Protein levels in mouse neocortex from embryonic day 12.5 to birth (rows 1–243 of 1463)

Whole neocortex was dissected from timed-pregnant CD-1 mouse embryos at E12.5, E14, E15.5 and E17 and from newborn pups at P0, spanning the period of neurogenesis. Each sample pooled neocortices from several animals across litters, mixing both sexes, and the total lysate was analysed. Over this window, neural stem and progenitor cells give way to post-mitotic neurons, with deep-layer neurons born first and upper-layer neurons such as those expressing the transcription factor Satb2 born later.

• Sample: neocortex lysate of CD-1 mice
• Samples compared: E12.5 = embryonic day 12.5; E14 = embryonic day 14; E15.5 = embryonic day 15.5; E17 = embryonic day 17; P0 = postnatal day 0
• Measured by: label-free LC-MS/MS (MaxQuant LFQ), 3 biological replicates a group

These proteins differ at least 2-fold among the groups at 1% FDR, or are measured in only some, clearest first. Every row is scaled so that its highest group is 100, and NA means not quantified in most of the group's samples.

| gene | name | E12.5 | E14 | E15.5 | E17 | P0 |
| --- | --- | --- | --- | --- | --- | --- |
| Cntn1 | Contactin-1 | <1 | <1 | 15 | 22 | 100 |
| Nefm | Neurofilament medium polypeptide | <1 | 3 | 51 | 76 | 100 |
| Tnc | Tenascin | 1 | 2 | 21 | 31 | 100 |
| Atp1b1 | Sodium/potassium-transporting ATPase subunit beta-1 | <1 | 2 | 12 | 21 | 100 |
| Igsf3 | Immunoglobulin superfamily member 3 | 3 | 6 | 59 | 77 | 100 |
| Chl1 | Neural cell adhesion molecule L1-like protein | 1 | 2 | 42 | 48 | 100 |
| Rrm1 | Ribonucleoside-diphosphate reductase large subunit | 100 | 89 | 27 | 19 | 3 |
| L1cam | Neural cell adhesion molecule L1 | 3 | 9 | 63 | 78 | 100 |
| Syt1 | Synaptotagmin-1 | 2 | 2 | 36 | 45 | 100 |
| Satb2 | DNA-binding protein SATB2 | 4 | 9 | 82 | 97 | 100 |
| Trim67 | Tripartite motif-containing protein 67 | 2 | 3 | 46 | 54 | 100 |
| Mapt | Microtubule-associated protein | 3 | 6 | 34 | 50 | 100 |
| Fry | Protein furry homolog | 2 | 9 | 29 | 50 | 100 |
| Map6 | Microtubule-associated protein 6 | 2 | 4 | 22 | 42 | 100 |
| Ntm | Neurotrimin | NA | 2 | 27 | 48 | 100 |
| Cand2 | Cullin-associated NEDD8-dissociated protein 2 | 100 | 64 | 24 | 19 | 3 |
| Camkv | CaM kinase-like vesicle-associated protein | 2 | 4 | 28 | 36 | 100 |
| Lig1 | DNA ligase | 100 | 95 | 28 | 21 | 3 |
| Eno2 | Gamma-enolase | 3 | 12 | 30 | 33 | 100 |
| Gucy1a1 | Guanylate cyclase soluble subunit alpha-1 | 6 | 4 | 19 | 37 | 100 |
| Fabp3 | Fatty acid-binding protein, heart | NA | 2 | 7 | 19 | 100 |
| Dync1i1 | Cytoplasmic dynein 1 intermediate chain 1 | 1 | 3 | 32 | 41 | 100 |
| Mcm5 | DNA replication licensing factor MCM5 | 100 | 84 | 41 | 32 | 6 |
| Ncapd2 | Condensin complex subunit 1 | 100 | 79 | 37 | 27 | 4 |
| Cnrip1 | CB1 cannabinoid receptor-interacting protein 1 | 5 | 8 | 34 | 29 | 100 |
| Prkcb | Protein kinase C beta type | 5 | 4 | 14 | 22 | 100 |
| Prkce | Protein kinase C epsilon type | 6 | 10 | 50 | 55 | 100 |
| Uhrf1 | E3 ubiquitin-protein ligase UHRF1 | 100 | 46 | 20 | 13 | 2 |
| Apob | Apolipoprotein B-100 | 100 | 47 | 8 | 5 | 2 |
| Top2a | DNA topoisomerase 2-alpha | 100 | 57 | 17 | 19 | 3 |
| Nefl | Neurofilament light polypeptide | 3 | 1 | 32 | 59 | 100 |
| Ncam1 | Neural cell adhesion molecule 1 | 7 | 13 | 45 | 60 | 100 |
| Aldh1l1 | Cytosolic 10-formyltetrahydrofolate dehydrogenase | <1 | 2 | 19 | 27 | 100 |
| Smc4 | Structural maintenance of chromosomes protein 4 | 100 | 89 | 35 | 40 | 6 |
| Adgrl3 | Latrophilin-3 | 6 | 4 | 21 | 53 | 100 |
| Gap43 | Neuromodulin | 5 | 10 | 33 | 47 | 100 |
| Pcna | Proliferating cell nuclear antigen | 100 | 96 | 34 | 28 | 5 |
| Tenm2 | Teneurin-2 | 3 | 4 | 42 | 66 | 100 |
| Gucy1b1 | Guanylate cyclase soluble subunit beta-1 | NA | 5 | 16 | 27 | 100 |
| Crabp2 | Cellular retinoic acid-binding protein 2 | 100 | 55 | 13 | 9 | 4 |
| Pbk | Lymphokine-activated killer T-cell-originated protein kinase | 100 | 84 | 40 | 32 | 10 |
| Cd200 | OX-2 membrane glycoprotein | NA | 5 | 40 | 65 | 100 |
| Serpinh1 | Serpin H1 | 100 | 92 | 23 | 18 | 7 |
| Gnao1 | Guanine nucleotide-binding protein G(o) subunit alpha | 10 | 16 | 51 | 53 | 100 |
| Mcm7 | DNA replication licensing factor MCM7 | 100 | 88 | 42 | 33 | 9 |
| Shtn1 | Shootin-1 | 6 | 13 | 90 | 100 | 90 |
| Ncald | Neurocalcin-delta | 7 | 10 | 21 | 35 | 100 |
| Plppr3 | Phospholipid phosphatase-related protein type 3 | 6 | 12 | 55 | 71 | 100 |
| Syn1 | Synapsin-1 | 8 | 11 | 37 | 49 | 100 |
| Kpna2 | Importin subunit alpha-1 | 100 | 78 | 22 | 17 | 6 |
| Stx1b | Syntaxin-1B | 8 | 10 | 47 | 62 | 100 |
| Trim46 | Tripartite motif-containing protein 46 | 6 | 9 | 50 | 58 | 100 |
| Epb41l1 | Band 4.1-like protein 1 | 4 | 6 | 32 | 50 | 100 |
| Ablim1 | Actin-binding LIM protein 1 | 7 | 6 | 28 | 41 | 100 |
| Rpa1 | Replication protein A 70 kDa DNA-binding subunit | 100 | 84 | 25 | 13 | 6 |
| Ckmt1 | Creatine kinase U-type, mitochondrial | 9 | 13 | 36 | 50 | 100 |
| Dut | Deoxyuridine 5'-triphosphate nucleotidohydrolase | 100 | 94 | 37 | 25 | 10 |
| Mcm3 | DNA replication licensing factor MCM3 | 100 | 84 | 38 | 34 | 10 |
| Atp2b2 | Plasma membrane calcium-transporting ATPase 2 | 4 | 7 | 42 | 49 | 100 |
| Camk2b | Calcium/calmodulin-dependent protein kinase type II subunit beta | 9 | 13 | 32 | 53 | 100 |
| Ncapg | Non-SMC condensin I complex, subunit G | 100 | 86 | 25 | 21 | 4 |
| Lmtk3 | Serine/threonine-protein kinase LMTK3 | NA | 2 | 32 | 46 | 100 |
| Smc2 | Structural maintenance of chromosomes protein 2 | 100 | 95 | 42 | 33 | 10 |
| Kctd12 | BTB/POZ domain-containing protein KCTD12 | 12 | 17 | 63 | 65 | 100 |
| Ly6h | Lymphocyte antigen 6H | 6 | 12 | 49 | 62 | 100 |
| Atp1a3 | Sodium/potassium-transporting ATPase subunit alpha-3 | 12 | 15 | 30 | 38 | 100 |
| Amph | Amphiphysin | 7 | 10 | 22 | 42 | 100 |
| Mcm6 | DNA replication licensing factor MCM6 | 100 | 81 | 36 | 27 | 10 |
| Ncdn | Neurochondrin | 6 | 8 | 35 | 42 | 100 |
| Gprin1 | G protein-regulated inducer of neurite outgrowth 1 | 6 | 10 | 30 | 48 | 100 |
| Mcm2 | DNA replication licensing factor MCM2 | 100 | 93 | 38 | 29 | 10 |
| Cyria | CYFIP-related Rac1 interactor A | 8 | 17 | 50 | 65 | 100 |
| Hspg2 | Basement membrane-specific heparan sulfate proteoglycan core protein | 82 | 100 | 5 | 6 | 4 |
| Kif4 | Chromosome-associated kinesin KIF4 | 100 | 60 | 14 | 13 | 6 |
| Plxna4 | Plexin-A4 | 11 | 18 | 59 | 72 | 100 |
| Kif11 | Kinesin-like protein KIF11 | 100 | 75 | 26 | 25 | 7 |
| Gria2 | Glutamate receptor | 6 | 3 | 39 | 52 | 100 |
| Snap25 | Synaptosomal-associated protein 25 | 8 | 12 | 58 | 50 | 100 |
| Ak1 | Adenylate kinase isoenzyme 1 | 13 | 14 | 56 | 64 | 100 |
| Psat1 | Phosphoserine aminotransferase | 99 | 100 | 39 | 38 | 12 |
| Fn1 | Fibronectin | 100 | 80 | 8 | 9 | 20 |
| Map2 | Microtubule-associated protein 2 | 13 | 20 | 51 | 63 | 100 |
| Pgm2l1 | Glucose 1,6-bisphosphate synthase | 10 | 11 | 20 | 36 | 100 |
| Ank2 | Ankyrin 2, brain | 9 | 14 | 32 | 51 | 100 |
| Mcm4 | DNA replication licensing factor MCM4 | 100 | 83 | 43 | 29 | 10 |
| Hk1 | Hexokinase-1 | 12 | 17 | 38 | 49 | 100 |
| Hspa12a | Heat shock 70 kDa protein 12A | 15 | 25 | 83 | 100 | 94 |
| Mical3 | [F-actin]-monooxygenase MICAL3 | 9 | 23 | 65 | 86 | 100 |
| Hells | Lymphocyte-specific helicase | 100 | 59 | 19 | 11 | NA |
| Gnai1 | Guanine nucleotide-binding protein G(i) subunit alpha-1 | 6 | 9 | 43 | 32 | 100 |
| Napb | Beta-soluble NSF attachment protein | 8 | 13 | 43 | 52 | 100 |
| Ppfia2 | Liprin-alpha-2 | 11 | 19 | 47 | 71 | 100 |
| Fbxo41 | F-box only protein 41 | NA | 6 | 25 | 40 | 100 |
| Ncan | Neurocan core protein | 16 | 21 | 44 | 46 | 100 |
| Stxbp1 | Syntaxin-binding protein 1 | 14 | 20 | 49 | 60 | 100 |
| Crmp1 | Dihydropyrimidinase-related protein 1 | 18 | 29 | 58 | 68 | 100 |
| Zcchc3 | Zinc finger CCHC domain-containing protein 3 | 100 | 92 | 30 | 19 | 5 |
| Ndrg1 | Protein NDRG1 | NA | 10 | 54 | 88 | 100 |
| Mdk | Midkine | 100 | 70 | 27 | 21 | 9 |
| Igsf21 | Immunoglobulin superfamily member 21 | 9 | 9 | 32 | 36 | 100 |
| Ina | Alpha-internexin | 17 | 27 | 87 | 97 | 100 |
| Inpp4a | Inositol polyphosphate-4-phosphatase type I A | 12 | 17 | 46 | 73 | 100 |
| Tbc1d24 | TBC1 domain family member 24 | 13 | 16 | 48 | 58 | 100 |
| Flnb | Filamin-B | 100 | 94 | 59 | 50 | 11 |
| Stmn3 | Stathmin-3 | 9 | 12 | 40 | 41 | 100 |
| Dclk1 | Serine/threonine-protein kinase DCLK1 | 15 | 20 | 55 | 67 | 100 |
| Me1 | NADP-dependent malic enzyme | 6 | 11 | 26 | 34 | 100 |
| Prkar2b | cAMP-dependent protein kinase type II-beta regulatory subunit | 15 | 23 | 49 | 66 | 100 |
| Itpr1 | Inositol 1,4,5-trisphosphate-gated calcium channel ITPR1 | 13 | 9 | 84 | 100 | 96 |
| Dpysl3 | Dihydropyrimidinase-related protein 3 | 17 | 28 | 59 | 70 | 100 |
| Gpd1l | Glycerol-3-phosphate dehydrogenase 1-like protein | 15 | 19 | 40 | 52 | 100 |
| Flna | Filamin-A | 100 | 95 | 43 | 36 | 16 |
| Ctnnd2 | Catenin delta-2 | 14 | 21 | 57 | 75 | 100 |
| Kif15 | Kinesin-like protein KIF15 | 100 | 58 | 11 | 5 | NA |
| Ptprz1 | Receptor-type tyrosine-protein phosphatase zeta | 14 | 19 | 46 | 44 | 100 |
| Plin3 | Perilipin-3 | 100 | 66 | 22 | 17 | 7 |
| Aldh1l2 | Mitochondrial 10-formyltetrahydrofolate dehydrogenase | 10 | 11 | 44 | 61 | 100 |
| Rfc4 | Replication factor C subunit 4 | 100 | 82 | 33 | 23 | 8 |
| Tenm3 | Teneurin-3 | 5 | NA | 24 | 57 | 100 |
| Grb10 | Growth factor receptor-bound protein 10 | 100 | 67 | 15 | 13 | NA |
| Actl6b | Actin-like protein 6B | 7 | 13 | 70 | 86 | 100 |
| Ntrk3 | NT-3 growth factor receptor | 8 | 16 | 47 | 68 | 100 |
| Ercc6l | DNA excision repair protein ERCC-6-like | 100 | 45 | 16 | 8 | NA |
| Skic3 | Superkiller complex protein 3 | 97 | 100 | 56 | 65 | 11 |
| Pola2 | DNA polymerase alpha subunit B | 100 | 75 | 46 | 30 | 14 |
| Ncaph | Condensin complex subunit 2 | 88 | 100 | 31 | 26 | 5 |
| Psd2 | PH and SEC7 domain-containing protein 2 | 12 | 25 | 58 | 71 | 100 |
| Shmt1 | Serine hydroxymethyltransferase, cytosolic | 100 | 84 | 38 | 22 | 8 |
| Hat1 | Histone acetyltransferase type B catalytic subunit | 100 | 97 | 39 | 28 | 14 |
| Smpd3 | Sphingomyelin phosphodiesterase 3 | NA | 9 | 33 | 52 | 100 |
| Fam171a2 | Protein FAM171A2 | 13 | 19 | 55 | 58 | 100 |
| Atp8a1 | Phospholipid-transporting ATPase IA | 11 | 9 | 21 | 63 | 100 |
| Rhob | Rho-related GTP-binding protein RhoB | 16 | 19 | 54 | 55 | 100 |
| Cdh13 | Cadherin-13 | 11 | 35 | 100 | 94 | 95 |
| Dnm3 | Dynamin-3 | 14 | 18 | 42 | 49 | 100 |
| Col18a1 | Collagen alpha-1(XVIII) chain | 100 | 87 | 10 | 10 | 14 |
| Rfc1 | Replication factor C subunit 1 | 100 | 60 | 24 | 19 | 8 |
| Dach1 | Dachshund homolog 1 | 100 | 87 | 9 | 9 | NA |
| Sfxn3 | Sideroflexin-3 | 12 | 22 | 59 | 56 | 100 |
| Igf2bp1 | Insulin-like growth factor 2 mRNA-binding protein 1 | 100 | 86 | 39 | 36 | 19 |
| Prim2 | DNA primase large subunit | 100 | 79 | 38 | 43 | 12 |
| Mblac2 | Acyl-coenzyme A thioesterase MBLAC2 | 6 | 9 | 34 | 50 | 100 |
| Sh3gl2 | Endophilin-A1 | 13 | 20 | 54 | 67 | 100 |
| Dnajc6 | Auxilin | 13 | 18 | 55 | 67 | 100 |
| Nbea | Neurobeachin | 18 | 30 | 72 | 97 | 100 |
| Snap91 | Clathrin coat assembly protein AP180 | 14 | 11 | 41 | 46 | 100 |
| Mef2c | Myocyte-specific enhancer factor 2C | 12 | 13 | 26 | 35 | 100 |
| Dmxl2 | DmX-like protein 2 | 17 | 28 | 66 | 80 | 100 |
| Sez6l2 | Seizure 6-like protein 2 | 5 | 10 | 26 | 25 | 100 |
| Larp4 | La-related protein 4 | 100 | 74 | 7 | 33 | 22 |
| Pip4k2a | Phosphatidylinositol 5-phosphate 4-kinase type-2 alpha | 15 | 21 | 51 | 47 | 100 |
| Gpm6a | Neuronal membrane glycoprotein M6-a | 12 | 18 | 61 | 46 | 100 |
| Rcor2 | REST corepressor 2 | 67 | 100 | 56 | 43 | 11 |
| Pip4k2b | Phosphatidylinositol 5-phosphate 4-kinase type-2 beta | 20 | 30 | 59 | 71 | 100 |
| Itih3 | Inter-alpha-trypsin inhibitor heavy chain H3 | 8 | NA | 19 | 21 | 100 |
| Nos1 | Nitric oxide synthase 1 | 10 | 11 | 98 | 100 | 93 |
| Synj1 | Synaptojanin-1 | 16 | 20 | 50 | 51 | 100 |
| Pdxp | Chronophin | 20 | 26 | 64 | 79 | 100 |
| Srcin1 | SRC kinase signaling inhibitor 1 | 17 | 18 | 56 | 69 | 100 |
| Dpysl5 | Dihydropyrimidinase-related protein 5 | 21 | 21 | 58 | 62 | 100 |
| Cacna2d1 | Voltage-dependent calcium channel subunit alpha-2/delta-1 | 20 | 25 | 54 | 69 | 100 |
| Camsap3 | Calmodulin-regulated spectrin-associated protein 3 | 14 | 23 | 66 | 97 | 100 |
| Rfc2 | Replication factor C subunit 2 | 100 | 83 | 33 | 27 | 14 |
| Dnaaf5 | Dynein axonemal assembly factor 5 | 100 | 88 | 49 | 42 | 10 |
| Alb | Albumin | 18 | 21 | 32 | 50 | 100 |
| Nfasc | Neurofascin | 15 | 29 | 84 | 79 | 100 |
| Nlgn3 | Neuroligin-3 | 14 | 27 | 57 | 66 | 100 |
| Dip2c | Dip2c protein | 15 | 13 | 45 | 55 | 100 |
| Fhl1 | Four and a half LIM domains protein 1 | 82 | 100 | 33 | 33 | 14 |
| Dck | Deoxycytidine kinase | 100 | 74 | 27 | 25 | 12 |
| Tubb3 | Tubulin beta-3 chain | 17 | 22 | 54 | 78 | 100 |
| Msh6 | DNA mismatch repair protein Msh6 | 100 | 72 | 30 | 28 | 7 |
| Ube2c | Ubiquitin-conjugating enzyme E2 C | 100 | 57 | 18 | 15 | NA |
| Ppfia3 | Liprin-alpha-3 | 17 | 22 | 54 | 63 | 100 |
| Plcb1 | 1-phosphatidylinositol 4,5-bisphosphate phosphodiesterase beta-1 | 16 | 28 | 56 | 58 | 100 |
| Mturn | Maturin | 15 | 29 | 72 | 82 | 100 |
| Wdr13 | WD repeat-containing protein 13 | 14 | 18 | 45 | 81 | 100 |
| Tmod3 | Tropomodulin-3 | 100 | 84 | 43 | 40 | 16 |
| Gnaq | Guanine nucleotide-binding protein G(q) subunit alpha | 21 | 24 | 59 | 70 | 100 |
| Mad2l1 | Mitotic spindle assembly checkpoint protein MAD2A | 100 | 66 | 18 | 9 | 6 |
| Rps6ka5 | Ribosomal protein S6 kinase alpha-5 | 20 | 31 | 72 | 84 | 100 |
| Nell2 | Protein kinase C-binding protein NELL2 | 13 | 18 | 37 | 59 | 100 |
| Adgrl1 | Adhesion G protein-coupled receptor L1 | 20 | 20 | 43 | 58 | 100 |
| Celsr3 | Cadherin EGF LAG seven-pass G-type receptor 3 | 11 | 18 | 76 | 100 | 88 |
| Dhfr | Dihydrofolate reductase | 100 | 86 | 59 | 47 | 23 |
| Ppp2r1b | Serine/threonine-protein phosphatase 2A 65 kDa regulatory subunit A beta isoform | 100 | 93 | 56 | 43 | 14 |
| Nt5dc2 | 5'-nucleotidase domain containing 2 | 100 | 89 | 51 | 41 | 15 |
| Trip13 | Pachytene checkpoint protein 2 homolog | 100 | 54 | 31 | 28 | 15 |
| Abr | Active breakpoint cluster region-related protein | 14 | 15 | 33 | 45 | 100 |
| Atp9a | Phospholipid-transporting ATPase | 6 | 8 | 37 | 61 | 100 |
| Scaper | S phase cyclin A-associated protein in the ER | 16 | 21 | 48 | 70 | 100 |
| Phyhipl | Phytanoyl-CoA hydroxylase-interacting protein-like | 21 | 21 | 51 | 52 | 100 |
| Atat1 | Alpha-tubulin N-acetyltransferase 1 | 23 | 32 | 78 | 100 | 92 |
| Flnc | Filamin-C | 91 | 100 | 21 | 22 | 17 |
| Slc1a3 | Excitatory amino acid transporter 1 | 9 | 10 | 33 | 38 | 100 |
| Srgap1 | SLIT-ROBO Rho GTPase-activating protein 1 | 9 | 23 | 67 | 78 | 100 |
| Plxna1 | Plexin-A1 | 17 | 20 | 57 | 45 | 100 |
| Gabbr1 | Gamma-aminobutyric acid type B receptor subunit 1 | 21 | 14 | 54 | 37 | 100 |
| Robo2 | Roundabout homolog 2 | 9 | 27 | 73 | 85 | 100 |
| Mpped1 | Metallophosphoesterase domain-containing protein 1 | 17 | 24 | 64 | 100 | 97 |
| Rrm2 | Ribonucleoside-diphosphate reductase subunit M2 | 100 | 69 | 18 | 17 | NA |
| Gpc6 | Glypican-6 | 100 | 78 | 29 | 24 | 15 |
| Dcx | Neuronal migration protein doublecortin | 15 | 29 | 65 | 78 | 100 |
| Add2 | Beta-adducin | 16 | 27 | 63 | 87 | 100 |
| Mtss2 | Protein MTSS 2 | 11 | 11 | 20 | 35 | 100 |
| Sox3 | Transcription factor SOX-3 | 100 | 80 | 22 | 17 | NA |
| Msi1 | RNA-binding protein Musashi homolog 1 | 100 | 93 | 42 | 31 | 19 |
| Agap3 | Arf-GAP with GTPase, ANK repeat and PH domain-containing protein 3 | 23 | 29 | 62 | 75 | 100 |
| Calb2 | Calretinin | 23 | 26 | 53 | 72 | 100 |
| Lgals1 | Galectin-1 | 96 | 100 | 19 | 14 | 16 |
| Magee2 | MAGE family member E2 | 13 | 11 | 39 | 65 | 100 |
| Grm3 | Metabotropic glutamate receptor 3 | NA | NA | NA | 7 | 100 |
| Tmod2 | Tropomodulin-2 | 14 | 17 | 41 | 67 | 100 |
| Cpe | Carboxypeptidase E | 24 | 24 | 42 | 55 | 100 |
| Rab3c | Ras-related protein Rab-3C | 17 | 21 | 60 | 68 | 100 |
| Jpt2 | Jupiter microtubule associated homolog 2 | 100 | 87 | 44 | 31 | 19 |
| Smarcc1 | SWI/SNF complex subunit SMARCC1 | 100 | 78 | 39 | 34 | 22 |
| Trim3 | Tripartite motif-containing protein 3 | 16 | 19 | 45 | 51 | 100 |
| Cntn2 | Contactin-2 | 23 | 49 | 100 | 98 | 70 |
| Clip2 | CAP-Gly domain-containing linker protein 2 | 22 | 33 | 62 | 75 | 100 |
| Nrxn1 | Neurexin-1 | NA | 7 | 24 | 39 | 100 |
| Acot7 | Cytosolic acyl coenzyme A thioester hydrolase | 20 | 21 | 40 | 48 | 100 |
| Scg3 | Secretogranin-3 | 9 | 7 | 49 | 32 | 100 |
| Cirbp | Cold-inducible RNA-binding protein | 19 | 32 | 63 | 67 | 100 |
| Trio | Triple functional domain protein | 24 | 32 | 75 | 100 | 99 |
| Nptn | Neuroplastin | 11 | 10 | 30 | 47 | 100 |
| Rtn1 | Reticulon-1 | 11 | 27 | 63 | 75 | 100 |
| Sptbn2 | Spectrin beta chain | 27 | 40 | 69 | 80 | 100 |
| Trim2 | Tripartite motif-containing protein 2 | 20 | 36 | 62 | 76 | 100 |
| Rpa2 | Replication protein A 32 kDa subunit | 90 | 100 | 41 | 55 | 16 |
| Snx16 | Sorting nexin-16 | 17 | 26 | 49 | 65 | 100 |
| Osbpl1a | Oxysterol-binding protein-related protein 1 | 13 | 13 | 15 | 23 | 100 |
| Satb1 | DNA-binding protein SATB1 | NA | 12 | 46 | 31 | 100 |
| Ap3b2 | AP-3 complex subunit beta-2 | 20 | 30 | 83 | 100 | 100 |
| Crabp1 | Cellular retinoic acid-binding protein 1 | 80 | 100 | 50 | 26 | 14 |
| Cdk1 | Cyclin-dependent kinase 1 | 100 | 94 | 35 | 23 | 14 |
| Tnik | Traf2 and NCK-interacting protein kinase | 22 | 32 | 91 | 88 | 100 |
| Atp2b1 | Plasma membrane calcium-transporting ATPase 1 | 19 | 21 | 40 | 47 | 100 |
| Vsnl1 | Visinin-like protein 1 | NA | NA | 14 | 20 | 100 |
| Cyth3 | Cytohesin-3 | 19 | NA | 22 | 48 | 100 |
| Tpm1 | Tropomyosin 1, alpha | 100 | 88 | 40 | 24 | 18 |
| Hk2 | Hexokinase-2 | 100 | 82 | 34 | 24 | NA |
| Pold3 | DNA polymerase delta subunit 3 | 100 | 97 | 42 | 33 | 19 |

Proteins of DNA replication and cell division (Mcm5, Lig1, Uhrf1, Rrm1, Ncapd2) are highest at E12.5 and fall steadily, while neuronal adhesion, axon and synaptic proteins (L1cam, Chl1, Nefm, Mapt, Syt1) and the upper-layer neuron factor Satb2 climb toward P0, tracking the shift from progenitors to neurons. The embryonic globins Hbb-y, Hbz and Hbb-bh1 peak at E12.5 and nearly disappear later; they come from primitive red blood cells in the tissue's blood, not from neural cells.